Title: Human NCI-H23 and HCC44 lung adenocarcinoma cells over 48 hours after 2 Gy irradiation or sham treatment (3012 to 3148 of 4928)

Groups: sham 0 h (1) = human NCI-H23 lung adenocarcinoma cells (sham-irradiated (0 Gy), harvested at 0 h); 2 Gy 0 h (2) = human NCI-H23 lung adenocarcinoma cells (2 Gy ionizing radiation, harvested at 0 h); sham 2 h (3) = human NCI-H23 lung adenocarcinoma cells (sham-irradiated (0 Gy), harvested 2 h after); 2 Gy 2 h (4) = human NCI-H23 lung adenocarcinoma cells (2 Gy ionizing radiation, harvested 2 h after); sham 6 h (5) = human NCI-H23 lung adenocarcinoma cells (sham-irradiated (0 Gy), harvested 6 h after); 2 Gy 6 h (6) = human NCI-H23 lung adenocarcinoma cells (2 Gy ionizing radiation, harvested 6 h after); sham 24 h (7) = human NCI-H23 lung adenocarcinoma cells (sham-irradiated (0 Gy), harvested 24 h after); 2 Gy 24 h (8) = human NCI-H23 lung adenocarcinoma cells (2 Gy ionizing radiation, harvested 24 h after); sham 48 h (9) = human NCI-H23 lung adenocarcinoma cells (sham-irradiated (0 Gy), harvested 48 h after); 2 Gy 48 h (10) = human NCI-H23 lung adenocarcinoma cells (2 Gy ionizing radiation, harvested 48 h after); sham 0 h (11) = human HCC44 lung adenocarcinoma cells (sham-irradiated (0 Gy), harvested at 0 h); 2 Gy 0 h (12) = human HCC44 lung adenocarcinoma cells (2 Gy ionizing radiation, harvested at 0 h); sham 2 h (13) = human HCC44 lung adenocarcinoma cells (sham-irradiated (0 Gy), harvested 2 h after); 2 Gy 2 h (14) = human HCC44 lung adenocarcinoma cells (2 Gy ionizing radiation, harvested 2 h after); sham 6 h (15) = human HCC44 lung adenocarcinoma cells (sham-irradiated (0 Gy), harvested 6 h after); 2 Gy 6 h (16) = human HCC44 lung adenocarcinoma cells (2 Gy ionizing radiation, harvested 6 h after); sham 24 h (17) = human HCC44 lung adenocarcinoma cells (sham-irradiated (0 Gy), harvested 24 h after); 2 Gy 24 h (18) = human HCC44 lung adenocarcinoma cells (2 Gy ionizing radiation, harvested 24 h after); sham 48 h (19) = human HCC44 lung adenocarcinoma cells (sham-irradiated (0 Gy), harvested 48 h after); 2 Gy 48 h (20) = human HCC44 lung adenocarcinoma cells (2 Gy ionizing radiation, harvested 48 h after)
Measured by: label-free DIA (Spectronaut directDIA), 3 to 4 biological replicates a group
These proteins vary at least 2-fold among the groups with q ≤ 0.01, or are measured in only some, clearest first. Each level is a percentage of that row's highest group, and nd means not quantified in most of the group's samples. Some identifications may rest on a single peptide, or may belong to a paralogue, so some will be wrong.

Gene name	Name	sham 0 h (1)	2 Gy 0 h (2)	sham 2 h (3)	2 Gy 2 h (4)	sham 6 h (5)	2 Gy 6 h (6)	sham 24 h (7)	2 Gy 24 h (8)	sham 48 h (9)	2 Gy 48 h (10)	sham 0 h (11)	2 Gy 0 h (12)	sham 2 h (13)	2 Gy 2 h (14)	sham 6 h (15)	2 Gy 6 h (16)	sham 24 h (17)	2 Gy 24 h (18)	sham 48 h (19)	2 Gy 48 h (20)
SMAD3	Mothers against decapentaplegic homolog 3	57	57	68	72	71	71	77	72	100	82	38	31	45	38	48	39	52	52	45	40
MRPS23	Small ribosomal subunit protein mS23	54	63	52	45	53	45	46	44	44	41	72	81	64	74	76	72	76	75	100	85
UTP11	Probable U3 small nucleolar RNA-associated protein 11	100	42	34	41	49	38	58	51	52	24	28	73	23	16	28	18	20	41	11	21
TTC7A	Tetratricopeptide repeat protein 7A	41	42	52	55	50	50	47	48	49	55	88	77	95	87	81	94	75	87	86	100
TMEM164	Transmembrane protein 164	62	60	48	54	62	55	44	46	49	44	100	87	88	87	82	90	73	76	76	91
OXA1L	Mitochondrial inner membrane protein OXA1L	100	92	66	72	82	73	72	71	60	61	56	56	52	62	51	50	47	47	50	52
RASA1	Ras GTPase-activating protein 1	64	53	64	76	59	72	78	75	100	92	37	32	51	47	34	39	49	45	42	44
HIF1AN	Hypoxia-inducible factor 1-alpha inhibitor	49	62	74	87	64	75	77	87	88	100	30	14	31	37	25	25	32	29	48	28
ARHGEF16	Rho guanine nucleotide exchange factor 16	77	75	73	73	76	78	82	84	100	93	53	59	50	42	45	43	43	42	48	58
CHIC2	Cysteine-rich hydrophobic domain-containing protein 2	45	46	50	40	56	43	43	55	32	45	89	81	58	64	79	77	78	69	95	100
SLC25A6	ADP/ATP translocase 3	67	61	51	54	57	53	42	44	35	33	92	100	70	73	77	79	57	58	54	59
TOP2A	DNA topoisomerase 2-alpha	100	53	35	53	71	53	54	62	48	42	32	47	29	31	32	41	25	44	15	19
USP11	Ubiquitin carboxyl-terminal hydrolase 11	43	46	56	58	48	59	70	83	89	100	40	30	40	40	38	42	56	34	41	42
KCTD14	BTB/POZ domain-containing protein KCTD14	46	42	41	55	46	40	37	48	39	52	92	84	99	93	80	100	80	83	84	87
GFER	FAD-linked sulfhydryl oxidase ALR	35	37	38	32	32	43	42	40	37	48	81	100	67	76	83	76	78	68	95	58
CCDC47	PAT complex subunit CCDC47	70	73	65	62	64	62	57	53	47	46	86	100	80	84	85	83	70	78	77	78
LRCH4	Leucine-rich repeat and calponin homology domain-containing protein 4	76	74	85	80	77	77	64	83	97	100	54	44	60	54	51	57	45	46	41	43
TMEM17	Transmembrane protein 17	52	43	40	30	32	36	34	33	35	40	75	87	78	83	73	77	74	80	100	84
CAV1	Caveolin-1	58	69	63	56	56	63	52	47	39	39	66	77	57	67	65	64	86	93	100	88
ZDHHC23	Palmitoyltransferase ZDHHC23	69	100	56	90	82	80	71	61	58	63	nd	nd	nd	40	nd	36	30	37	nd	22
ASCC3	Activating signal cointegrator 1 complex subunit 3	38	36	44	50	43	40	41	46	49	54	78	68	100	78	71	75	62	65	49	65
GAPDH	Glyceraldehyde-3-phosphate dehydrogenase	87	78	78	82	97	100	79	93	86	87	35	42	34	39	33	41	42	39	54	47
KDM3A	Lysine-specific demethylase 3A	76	81	79	87	100	95	76	78	70	64	59	50	61	61	53	64	45	55	56	68
STX17	Syntaxin-17	49	50	46	48	47	50	41	45	44	53	73	78	67	76	71	76	79	77	100	86
STIP1	Stress-induced-phosphoprotein 1	54	61	87	65	60	84	76	81	83	100	32	30	37	40	40	35	54	30	54	36
PMF1	Polyamine-modulated factor 1	74	73	100	70	81	84	92	82	78	75	37	37	47	53	48	50	56	47	65	50
KHDRBS3	KH RNA binding domain containing, signal transduction associated 3	100	55	45	28	38	45	36	33	22	41	nd	nd	nd	nd	nd	nd	nd	nd	nd	nd
GRK3	G protein-coupled receptor kinase 3	77	86	41	83	74	57	100	85	80	89	19	9	46	31	41	34	35	48	48	32
VLDLR	Very low-density lipoprotein receptor	28	nd	53	60	23	53	25	39	30	100	68	69	71	66	67	66	65	64	71	69
TMEM161A	Transmembrane protein 161A	54	57	39	51	51	45	43	46	55	45	86	74	80	79	73	86	77	77	73	100
ABL2	Tyrosine-protein kinase ABL2	69	83	66	71	72	74	78	76	98	100	48	38	50	53	51	51	55	45	56	56
CNOT6	CCR4-NOT transcription complex subunit 6	42	35	57	45	36	46	38	48	45	57	95	100	98	65	97	79	69	71	53	76
MSL3	MSL complex subunit 3	89	35	35	26	27	22	nd	15	20	18	78	100	49	60	87	56	43	51	27	36
RUFY3	Protein RUFY3	44	50	68	48	66	61	72	78	100	86	nd	nd	40	65	38	38	78	55	58	42
SPP2	Secreted phosphoprotein 24	87	28	18	26	nd	nd	nd	nd	nd	nd	100	71	89	72	74	78	28	78	nd	nd
TBC1D17	TBC1 domain family member 17	56	58	62	59	54	62	75	66	54	100	nd	nd	nd	nd	nd	nd	26	nd	17	20
NR2C2AP	Nuclear receptor 2C2-associated protein	68	52	69	67	37	62	89	81	99	100	36	nd	24	30	35	21	39	28	27	25
MELK	Maternal embryonic leucine zipper kinase	67	64	65	82	80	75	68	100	52	43	44	47	48	47	45	62	37	52	34	36
C2orf49	Ashwin	100	90	95	72	74	71	75	54	42	45	41	42	41	44	50	45	42	46	47	40
ELP1	Elongator complex protein 1	55	57	76	78	69	85	84	97	100	95	43	48	52	44	43	47	61	33	44	36
BRCA1	Breast cancer type 1 susceptibility protein	100	88	87	68	84	83	99	98	88	65	63	45	48	57	49	52	54	63	61	65
GSDMA	Gasdermin-A	nd	nd	nd	nd	nd	nd	nd	nd	nd	nd	nd	100	29	nd	nd	nd	nd	nd	nd	10
FDX2	Ferredoxin-2, mitochondrial	60	100	67	40	56	57	42	50	51	68	37	15	27	69	36	43	51	38	71	66
PUS7	Pseudouridylate synthase 7 homolog	55	53	81	78	67	82	81	93	97	100	41	38	57	52	49	48	59	35	49	35
SLC37A3	Sugar phosphate exchanger 3	100	95	58	78	92	76	63	66	66	57	53	48	41	59	45	47	37	43	36	34
MFSD8	Major facilitator superfamily domain-containing protein 8	44	67	58	52	57	58	49	49	34	32	94	97	78	94	90	100	81	85	98	83
VMP1	Vacuole membrane protein 1	89	100	74	74	83	83	77	81	95	97	55	47	47	55	47	54	43	53	43	53
TXNRD2	Thioredoxin reductase 2, mitochondrial	95	100	68	70	92	80	75	80	92	77	42	43	41	47	40	43	46	50	58	58
STAMBP	STAM-binding protein	66	64	80	77	70	80	84	94	100	98	46	47	44	50	50	43	66	45	50	38
SREK1IP1	Protein SREK1IP1	40	29	38	44	36	26	34	28	41	44	72	59	93	79	96	100	61	91	63	62
EGFR	Epidermal growth factor receptor	74	83	65	71	74	68	52	53	50	42	100	99	79	89	93	89	71	78	70	75
UGCG	Ceramide glucosyltransferase	64	61	48	57	56	45	43	45	44	50	100	77	83	80	84	94	77	83	82	84
ATXN10	Ataxin-10	59	53	73	67	54	77	79	84	90	100	41	40	38	38	45	42	62	41	59	49
MIA2	Melanoma inhibitory activity protein 2	47	59	45	42	50	43	44	39	48	46	75	72	65	72	70	67	73	75	100	86
NT5DC2	5'-nucleotidase domain-containing protein 2	61	62	40	55	61	45	47	50	53	44	100	87	88	90	85	92	69	86	71	86
XPNPEP1	Xaa-Pro aminopeptidase 1	55	59	69	73	59	75	83	97	100	100	42	34	49	38	43	46	61	40	55	45
PAFAH1B2	Platelet-activating factor acetylhydrolase IB subunit alpha2	52	63	92	62	57	84	76	89	95	100	29	28	36	30	34	33	59	37	40	26
CNOT8	CCR4-NOT transcription complex subunit 8	50	50	56	61	54	58	55	58	49	57	67	87	100	77	86	98	93	84	90	89
HIKESHI	Protein Hikeshi	53	61	65	67	57	76	76	89	100	89	43	34	38	32	35	36	52	33	37	36
TFIP11	Tuftelin-interacting protein 11	92	69	92	84	88	94	100	98	84	82	46	45	53	58	59	54	56	57	45	45
CIRBP	Cold-inducible RNA-binding protein	74	59	57	56	62	39	49	45	32	25	72	92	70	81	74	79	82	90	100	68
PIK3CA	Phosphatidylinositol 4,5-bisphosphate 3-kinase catalytic subunit alpha isoform	35	38	45	47	36	42	44	46	59	71	68	68	100	62	86	76	73	79	61	73
PHF23	PHD finger protein 23	70	78	91	86	100	98	83	85	76	75	48	42	58	63	59	59	54	51	63	60
ZNF629	Zinc finger protein 629	45	31	41	36	38	36	29	29	29	34	79	61	83	78	90	88	86	85	96	100
MRPL14	Large ribosomal subunit protein uL14m	86	85	59	66	78	65	54	56	54	39	96	100	80	89	88	87	74	81	84	94
APP	Amyloid-beta precursor protein	49	56	48	44	47	46	44	48	59	61	69	70	61	66	75	73	76	78	100	97
POLR3E	DNA-directed RNA polymerase III subunit RPC5	44	45	62	64	50	73	76	90	100	93	34	39	46	37	41	35	44	36	32	36
TRAM2	Translocating chain-associated membrane protein 2	47	55	34	44	43	43	38	43	46	32	96	74	100	79	88	86	87	95	70	91
TCIRG1	V-type proton ATPase 116 kDa subunit a 3	63	68	45	55	60	53	49	55	61	57	100	95	79	82	84	88	78	89	86	89
EXT1	Exostosin-1	58	47	38	59	53	46	44	41	36	39	100	83	91	80	92	96	61	78	77	89
SLC12A4	Solute carrier family 12 member 4	58	60	51	54	53	52	47	47	44	49	79	100	77	77	73	78	62	66	62	65
DDAH2	Putative hydrolase DDAH2	63	67	77	75	60	73	95	79	100	97	58	47	30	38	41	28	47	47	77	56
PHF21A	PHD finger protein 21A	94	89	73	58	70	59	93	79	100	74	48	38	37	45	42	42	53	59	69	65
STARD3	StAR-related lipid transfer protein 3	64	78	46	50	56	56	40	52	41	33	85	83	92	75	85	100	85	98	73	78
METTL3	N(6)-adenosine-methyltransferase catalytic subunit METTL3	50	45	54	62	48	51	58	66	78	72	81	85	99	88	86	92	100	80	91	71
MRPL41	Large ribosomal subunit protein mL41	69	76	59	62	68	59	55	53	48	41	100	86	78	83	80	81	86	88	83	97
NDUFS1	NADH-ubiquinone oxidoreductase 75 kDa subunit, mitochondrial	71	59	47	51	54	47	44	46	46	44	100	94	84	86	82	87	83	92	87	97
DDX18	ATP-dependent RNA helicase DDX18	100	52	49	49	55	48	54	52	40	42	36	46	25	28	35	29	27	38	23	31
JUNB	Transcription factor JunB	86	53	100	46	55	49	66	48	44	55	60	64	55	70	52	50	25	36	33	26
ZNF552	Zinc finger protein 552	nd	12	nd	25	29	20	nd	17	nd	nd	60	11	70	96	75	100	93	71	46	73
NDUFC1	NADH dehydrogenase [ubiquinone] 1 subunit C1, mitochondrial	43	41	22	36	31	23	22	28	25	36	76	53	67	55	61	81	79	98	100	91
SLC35F5	Solute carrier family 35 member F5	100	84	60	91	64	74	96	72	59	89	25	nd	30	32	24	33	32	36	29	39
ADCY7	Adenylate cyclase type 7	nd	44	83	84	59	66	22	87	30	64	100	99	89	78	88	84	76	83	82	91
SPC24	Kinetochore protein Spc24	71	73	79	86	84	92	95	100	83	96	44	48	63	59	57	61	60	51	56	49
BPNT2	Golgi-resident adenosine 3',5'-bisphosphate 3'-phosphatase	60	60	48	50	58	49	51	46	48	52	100	82	78	80	86	84	75	81	82	77
ACTB	Actin, cytoplasmic 1	76	67	93	83	76	85	88	100	88	97	52	59	53	51	47	49	46	39	51	36
UTP14A	U3 small nucleolar RNA-associated protein 14 homolog A	100	50	68	54	53	54	59	50	36	35	36	46	37	34	41	34	32	35	30	29
NEK9	Serine/threonine-protein kinase Nek9	45	47	59	62	54	64	70	83	100	100	36	33	40	35	36	36	57	34	49	39
IPO13	Importin-13	38	29	36	60	67	34	51	69	73	100	nd	nd	21	23	nd	nd	15	19	14	24
FAM168A	Protein FAM168A	56	63	65	64	100	58	64	52	53	48	32	24	32	45	39	35	39	34	35	35
EFL1	Elongation factor-like GTPase 1	50	51	70	64	57	67	70	80	100	93	36	44	64	66	60	58	68	51	64	56
NUP107	Nuclear pore complex protein Nup107	100	77	79	77	72	68	75	69	66	63	61	65	46	53	62	53	44	58	37	37
C8orf82	UPF0598 protein C8orf82	66	56	42	50	48	40	46	41	49	43	85	71	72	71	75	69	81	87	86	100
MARCHF7	E3 ubiquitin-protein ligase MARCHF7	55	56	86	84	85	71	75	92	99	100	33	40	50	48	58	59	49	44	49	35
PSME1	Proteasome activator complex subunit 1	26	30	40	35	27	45	40	47	54	60	41	41	49	53	53	49	83	46	100	58
MMAB	Corrinoid adenosyltransferase MMAB	39	44	36	30	33	32	38	32	38	37	38	37	33	46	45	43	52	54	100	77
TP53BP1	TP53-binding protein 1	100	64	83	40	64	57	79	62	81	62	47	32	26	24	45	32	39	62	56	44
DHX15	ATP-dependent RNA helicase DHX15	100	68	64	70	72	66	88	77	73	70	51	52	44	44	45	40	50	50	35	36
ALDH16A1	Aldehyde dehydrogenase family 16 member A1	33	35	40	49	38	50	47	58	63	56	70	56	93	63	68	73	100	59	77	63
USP32	Ubiquitin carboxyl-terminal hydrolase 32	70	60	68	75	72	67	69	87	100	99	41	47	49	55	41	49	53	41	41	36
SHPRH	E3 ubiquitin-protein ligase SHPRH	44	35	29	39	35	36	37	36	38	36	85	100	95	72	77	84	66	80	66	76
VTI1B	Vesicle transport through interaction with t-SNAREs homolog 1B	68	73	72	60	66	61	60	47	41	53	98	100	78	92	93	90	88	79	97	74
RETREG2	Reticulophagy regulator 2	64	85	72	57	66	66	69	63	100	88	42	34	35	39	38	36	48	60	46	47
HSPA4L	Heat shock 70 kDa protein 4L	62	57	82	78	66	79	84	97	100	100	40	34	44	40	43	40	69	40	59	47
OSTM1	Osteopetrosis-associated transmembrane protein 1	47	54	47	35	40	41	43	37	33	35	70	79	63	75	77	72	66	69	100	71
COQ6	Ubiquinone biosynthesis monooxygenase COQ6, mitochondrial	100	87	63	74	84	69	62	68	70	67	54	54	47	53	42	46	45	47	48	59
MBTPS1	Membrane-bound transcription factor site-1 protease	50	52	33	42	44	33	35	39	50	39	86	96	71	78	58	66	81	88	77	100
LDAF1	Lipid droplet assembly factor 1	24	27	32	23	36	34	32	35	42	39	34	53	57	34	38	41	41	61	100	76
HOMER3	Homer protein homolog 3	43	44	55	50	44	51	51	53	51	64	77	77	100	78	91	85	94	89	92	73
GBA1	Lysosomal acid glucosylceramidase	74	68	57	64	68	63	48	51	47	41	100	96	80	77	85	82	73	78	72	80
MR1	Major histocompatibility complex class I-related protein 1	nd	nd	nd	nd	nd	nd	nd	nd	15	nd	65	76	59	78	76	69	71	96	58	100
ZDHHC18	Palmitoyltransferase ZDHHC18	82	100	53	87	92	69	71	71	80	77	44	46	43	47	46	43	39	34	38	45
CEBPZ	CCAAT/enhancer-binding protein zeta	100	68	69	58	68	63	86	58	66	47	41	52	27	33	45	38	31	46	26	33
NDRG3	NDRG family member 3	65	66	78	64	59	85	88	89	96	100	44	34	37	33	46	39	52	40	45	41
NT5DC1	5'-nucleotidase domain-containing protein 1	59	59	69	80	61	85	85	100	100	98	40	28	48	39	36	40	76	33	46	32
INTS9	Integrator complex subunit 9	100	80	92	87	77	82	88	83	53	60	81	62	59	70	55	55	56	50	36	44
TAF6	Transcription initiation factor TFIID subunit 6	97	76	100	64	69	72	82	72	72	73	51	49	43	52	49	46	48	61	57	56
TUBB4B	Tubulin beta-4B chain	57	58	76	79	70	85	86	100	92	96	43	54	41	44	46	46	59	35	45	31
XPO6	Exportin-6	67	58	82	85	75	94	83	95	80	100	30	25	66	50	46	56	86	48	61	57
SGTA	Small glutamine-rich tetratricopeptide repeat-containing protein alpha	70	73	93	75	64	100	81	92	87	96	36	37	35	41	42	36	58	37	54	34
NEU3	Sialidase-3	22	26	19	21	25	25	36	38	83	100	10	27	11	17	17	14	12	9	19	16
UBE2H	Ubiquitin-conjugating enzyme E2 H	68	74	90	76	73	97	95	100	73	93	37	33	41	42	42	44	58	37	51	37
RBM45	RNA-binding protein 45	100	62	32	32	44	45	58	37	29	19	31	31	23	22	21	19	29	21	20	19
FRMD6	FERM domain-containing protein 6	45	48	36	55	51	44	35	41	41	35	100	84	76	79	92	89	57	68	48	55
IER3	Radiation-inducible immediate-early gene IEX-1	68	75	62	32	52	33	100	44	41	65	63	63	36	48	nd	nd	nd	13	36	22
CNPY3	Protein canopy homolog 3	81	100	84	60	71	75	74	66	87	82	43	41	35	44	42	39	47	48	63	51
MT-ND1	NADH-ubiquinone oxidoreductase chain 1	68	57	41	54	58	47	43	46	37	46	93	100	83	85	81	85	76	77	73	80
PSMG4	Proteasome assembly chaperone 4	64	65	83	76	68	96	91	93	100	91	22	24	37	27	34	30	51	44	41	40
ZDHHC13	Palmitoyltransferase ZDHHC13	60	60	44	48	60	43	56	55	61	55	100	97	82	85	83	84	70	78	82	87
UBASH3B	Ubiquitin-associated and SH3 domain-containing protein B	54	56	66	70	71	65	71	74	86	79	64	55	100	72	79	74	64	56	47	54
TLR6	Toll-like receptor 6	100	100	89	90	96	88	90	85	80	75	32	nd	52	55	33	43	46	49	40	42
MTCH1	Mitochondrial carrier homolog 1	100	96	73	85	92	76	65	61	48	44	85	80	70	74	67	73	55	60	50	60
RBM23	Probable RNA-binding protein 23	59	28	55	44	44	45	42	33	50	58	96	100	82	70	99	93	87	87	69	94
PRDX6	Peroxiredoxin-6	51	52	67	69	59	73	76	91	100	96	42	36	36	33	36	37	59	37	49	40
MRPL38	Large ribosomal subunit protein mL38	68	69	50	61	69	50	51	50	48	39	97	98	86	79	78	89	74	90	78	100
PAICS	Bifunctional phosphoribosylaminoimidazole carboxylase/phosphoribosylaminoimidazole succinocarboxamide synthetase	57	56	78	68	71	84	83	84	100	99	38	38	40	41	44	42	64	50	60	50
CASKIN2	Caskin-2	62	68	52	57	62	58	57	61	47	43	82	75	74	76	73	89	90	100	95	84